Protein levels in human Detroit 562 pharyngeal carcinoma cells: parental, cisplatin-resistant and cancer stem cell-enriched populations

Detroit 562 (ATCC CCL-138) is a metastatic pharyngeal squamous cell carcinoma line. It was compared with two derivatives: a subline selected for resistance to cisplatin, a platinum drug that kills cells by cross-linking DNA, and a cancer stem cell population enriched from the parental cells under stem-cell culture conditions. Cancer stem cells are a self-renewing fraction thought to survive therapy and seed relapse.

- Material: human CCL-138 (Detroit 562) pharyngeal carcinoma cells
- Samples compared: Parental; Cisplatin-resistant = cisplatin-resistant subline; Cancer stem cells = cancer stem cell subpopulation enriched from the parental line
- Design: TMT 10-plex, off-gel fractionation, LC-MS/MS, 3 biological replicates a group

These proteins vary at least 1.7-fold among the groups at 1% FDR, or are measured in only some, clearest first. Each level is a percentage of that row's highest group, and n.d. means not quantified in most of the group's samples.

- KRT6B, Keratin, type II cytoskeletal 6B [Parental = 14, Cisplatin-resistant = 13, Cancer stem cells = 100]
- S100A8, Protein S100-A8 [Parental = 12, Cisplatin-resistant = 16, Cancer stem cells = 100]
- ALDH1A1, Aldehyde dehydrogenase 1A1 [Parental = 100, Cisplatin-resistant = 15, Cancer stem cells = 30]
- KRT5, Keratin, type II cytoskeletal 5 [Parental = 82, Cisplatin-resistant = 19, Cancer stem cells = 100]
- DHRS9, Dehydrogenase/reductase SDR family member 9 [Parental = 26, Cisplatin-resistant = 65, Cancer stem cells = 100]
- TWF1, Twinfilin-1 [Parental = 39, Cisplatin-resistant = 30, Cancer stem cells = 100]
- SDCBP, Syntenin-1 [Parental = 28, Cisplatin-resistant = 100, Cancer stem cells = 56]
- NDRG2, Protein NDRG2 [Parental = 38, Cisplatin-resistant = 35, Cancer stem cells = 100]
- KRT13, Keratin, type I cytoskeletal 13 [Parental = 82, Cisplatin-resistant = 32, Cancer stem cells = 100]
- UGDH, UDP-glucose 6-dehydrogenase [Parental = 100, Cisplatin-resistant = 86, Cancer stem cells = 31]
- NMES1, Normal mucosa of esophagus-specific gene 1 protein [Parental = 21, Cisplatin-resistant = 34, Cancer stem cells = 100]
- ERO1A, ERO1-like protein alpha [Parental = 36, Cisplatin-resistant = 40, Cancer stem cells = 100]
- KRT16, Keratin, type I cytoskeletal 16 [Parental = 38, Cisplatin-resistant = 38, Cancer stem cells = 100]
- LDHA, L-lactate dehydrogenase A chain [Parental = 44, Cisplatin-resistant = 41, Cancer stem cells = 100]
- NIBAN2, Protein Niban 2 [Parental = 41, Cisplatin-resistant = 56, Cancer stem cells = 100]
- SQOR, Sulfide:quinone oxidoreductase, mitochondrial [Parental = 37, Cisplatin-resistant = 59, Cancer stem cells = 100]
- FSCN1, Fascin [Parental = 37, Cisplatin-resistant = 59, Cancer stem cells = 100]
- SFN, 14-3-3 protein sigma [Parental = 36, Cisplatin-resistant = 79, Cancer stem cells = 100]
- LRRC59, Leucine-rich repeat-containing protein 59 [Parental = 44, Cisplatin-resistant = 100, Cancer stem cells = 68]
- NCEH1, Neutral cholesterol ester hydrolase 1 [Parental = 39, Cisplatin-resistant = 36, Cancer stem cells = 100]
- SPRR1B, Cornifin-B [Parental = 45, Cisplatin-resistant = 36, Cancer stem cells = 100]
- KRT18, Keratin, type I cytoskeletal 18 [Parental = 86, Cisplatin-resistant = 46, Cancer stem cells = 100]
- ALDOC, Fructose-bisphosphate aldolase C [Parental = 50, Cisplatin-resistant = 43, Cancer stem cells = 100]
- LCN2, Neutrophil gelatinase-associated lipocalin [Parental = 45, Cisplatin-resistant = 100, Cancer stem cells = 71]
- PIGR, Polymeric immunoglobulin receptor [Parental = 73, Cisplatin-resistant = 100, Cancer stem cells = 47]
- SLPI, Antileukoproteinase [Parental = 40, Cisplatin-resistant = 79, Cancer stem cells = 100]
- PLIN3, Perilipin-3 [Parental = 50, Cisplatin-resistant = 57, Cancer stem cells = 100]
- PHGDH, D-3-phosphoglycerate dehydrogenase [Parental = 100, Cisplatin-resistant = 59, Cancer stem cells = 47]
- FAM83H, Protein FAM83H [Parental = 48, Cisplatin-resistant = 100, Cancer stem cells = 54]
- EIF3K, Eukaryotic translation initiation factor 3 subunit K [Parental = 100, Cisplatin-resistant = 55, Cancer stem cells = 47]
- H1-5, Histone H1.5 [Parental = 100, Cisplatin-resistant = 61, Cancer stem cells = 45]
- NDRG1, Protein NDRG1 [Parental = 47, Cisplatin-resistant = 50, Cancer stem cells = 100]
- TMT1A, Thiol S-methyltransferase TMT1A [Parental = 100, Cisplatin-resistant = 56, Cancer stem cells = 50]
- PSAT1, Phosphoserine aminotransferase [Parental = 100, Cisplatin-resistant = 87, Cancer stem cells = 50]
- DSP, Desmoplakin [Parental = 51, Cisplatin-resistant = 52, Cancer stem cells = 100]
- TXNRD1, Thioredoxin reductase 1, cytoplasmic [Parental = 58, Cisplatin-resistant = 51, Cancer stem cells = 100]
- ALCAM, CD166 antigen [Parental = 100, Cisplatin-resistant = 74, Cancer stem cells = 44]
- AKR1C1, Aldo-keto reductase family 1 member C1 [Parental = 100, Cisplatin-resistant = 80, Cancer stem cells = 49]
- NPEPPS, Puromycin-sensitive aminopeptidase [Parental = 54, Cisplatin-resistant = 100, Cancer stem cells = 97]
- PCNA, Proliferating cell nuclear antigen [Parental = 77, Cisplatin-resistant = 54, Cancer stem cells = 100]
- FLOT1, Flotillin-1 [Parental = 100, Cisplatin-resistant = 92, Cancer stem cells = 55]
- ALDH3A1, Aldehyde dehydrogenase, dimeric NADP-preferring [Parental = 100, Cisplatin-resistant = 54, Cancer stem cells = 67]
- PDXDC1, Pyridoxal-dependent decarboxylase domain-containing protein 1 [Parental = 59, Cisplatin-resistant = 100, Cancer stem cells = 50]
- H1-2, Histone H1.2 [Parental = 100, Cisplatin-resistant = 64, Cancer stem cells = 48]
- DGKA, Diacylglycerol kinase alpha [Parental = 54, Cisplatin-resistant = 61, Cancer stem cells = 100]
- CPT1A, Carnitine O-palmitoyltransferase 1, liver isoform [Parental = 76, Cisplatin-resistant = 53, Cancer stem cells = 100]
- GCLC, Glutamate--cysteine ligase catalytic subunit [Parental = 100, Cisplatin-resistant = 78, Cancer stem cells = 52]
- CD59, CD59 glycoprotein [Parental = 55, Cisplatin-resistant = 63, Cancer stem cells = 100]
- SGSH, N-sulphoglucosamine sulphohydrolase [Parental = 100, Cisplatin-resistant = 94, Cancer stem cells = 53]
- BZW1, eIF5-mimic protein 2 [Parental = 53, Cisplatin-resistant = 63, Cancer stem cells = 100]
- EHD1, EH domain-containing protein 1 [Parental = 61, Cisplatin-resistant = 58, Cancer stem cells = 100]
- TAX1BP3, Tax1-binding protein 3 [Parental = 100, Cisplatin-resistant = 89, Cancer stem cells = 57]
- TRAP1, Heat shock protein 75 kDa, mitochondrial [Parental = 56, Cisplatin-resistant = 60, Cancer stem cells = 100]
- ANXA4, Annexin A4 [Parental = 90, Cisplatin-resistant = 100, Cancer stem cells = 54]
- RAB10, Ras-related protein Rab-10 [Parental = 43, Cisplatin-resistant = 52, Cancer stem cells = 100]
- VWA5A, von Willebrand factor A domain-containing protein 5A [Parental = 100, Cisplatin-resistant = 85, Cancer stem cells = 57]
- S100A7, Protein S100-A7 [Parental = 47, Cisplatin-resistant = 41, Cancer stem cells = 100]
- MYOF, Myoferlin [Parental = 57, Cisplatin-resistant = 100, Cancer stem cells = 54]
- LAMB3, Laminin subunit beta-3 [Parental = 54, Cisplatin-resistant = 47, Cancer stem cells = 100]
- HMOX2, Heme oxygenase 2 [Parental = 57, Cisplatin-resistant = 73, Cancer stem cells = 100]
- MSH6, DNA mismatch repair protein Msh6 [Parental = 100, Cisplatin-resistant = 57, Cancer stem cells = 64]
- PSAP, Prosaposin [Parental = 56, Cisplatin-resistant = 100, Cancer stem cells = 54]
- ASS1, Argininosuccinate synthase [Parental = 53, Cisplatin-resistant = 73, Cancer stem cells = 100]
- NME2P1, Putative nucleoside diphosphate kinase [Parental = 56, Cisplatin-resistant = 100, Cancer stem cells = 59]
- WARS1, Tryptophan--tRNA ligase, cytoplasmic [Parental = 68, Cisplatin-resistant = 100, Cancer stem cells = 55]
- CTSC, Dipeptidyl peptidase 1 [Parental = 87, Cisplatin-resistant = 56, Cancer stem cells = 100]
- KRT80, Keratin, type II cytoskeletal 80 [Parental = 51, Cisplatin-resistant = 47, Cancer stem cells = 100]
- KTN1, Kinectin [Parental = 91, Cisplatin-resistant = 100, Cancer stem cells = 52]
- DIABLO, Diablo IAP-binding mitochondrial protein [Parental = 56, Cisplatin-resistant = 100, Cancer stem cells = 53]
- ATXN10, Ataxin-10 [Parental = 100, Cisplatin-resistant = 70, Cancer stem cells = 56]
- AARS1, Alanine--tRNA ligase, cytoplasmic [Parental = 100, Cisplatin-resistant = 95, Cancer stem cells = 57]
- DHRS7, Dehydrogenase/reductase SDR family member 7 [Parental = 55, Cisplatin-resistant = 100, Cancer stem cells = 95]
- MCCC1, Methylcrotonoyl-CoA carboxylase subunit alpha, mitochondrial [Parental = 100, Cisplatin-resistant = 54, Cancer stem cells = 61]
- TPM4, Tropomyosin alpha-4 chain [Parental = 53, Cisplatin-resistant = 80, Cancer stem cells = 100]
- AKR1C3, Aldo-keto reductase family 1 member C3 [Parental = 100, Cisplatin-resistant = 97, Cancer stem cells = 55]
- CBR1, Carbonyl reductase [NADPH] 1 [Parental = 98, Cisplatin-resistant = 100, Cancer stem cells = 55]
- HNRNPA2B1, Heterogeneous nuclear ribonucleoproteins A2/B1 [Parental = 100, Cisplatin-resistant = 55, Cancer stem cells = 81]

Several squamous epithelial and stress-keratinocyte proteins, including KRT6B, KRT16, KRT5, SPRR1B and S100A8, are highest in the stem cell-enriched cells. LDHA, ALDOC and ERO1A also peak there, which fits a shift toward glycolysis and hypoxia-type metabolism. Because the stem cell-enriched cells are grown differently from the adherent lines, some of their differences may reflect culture format rather than stemness alone; ALDH1A1, often used as a stem cell marker, is highest in the parental cells.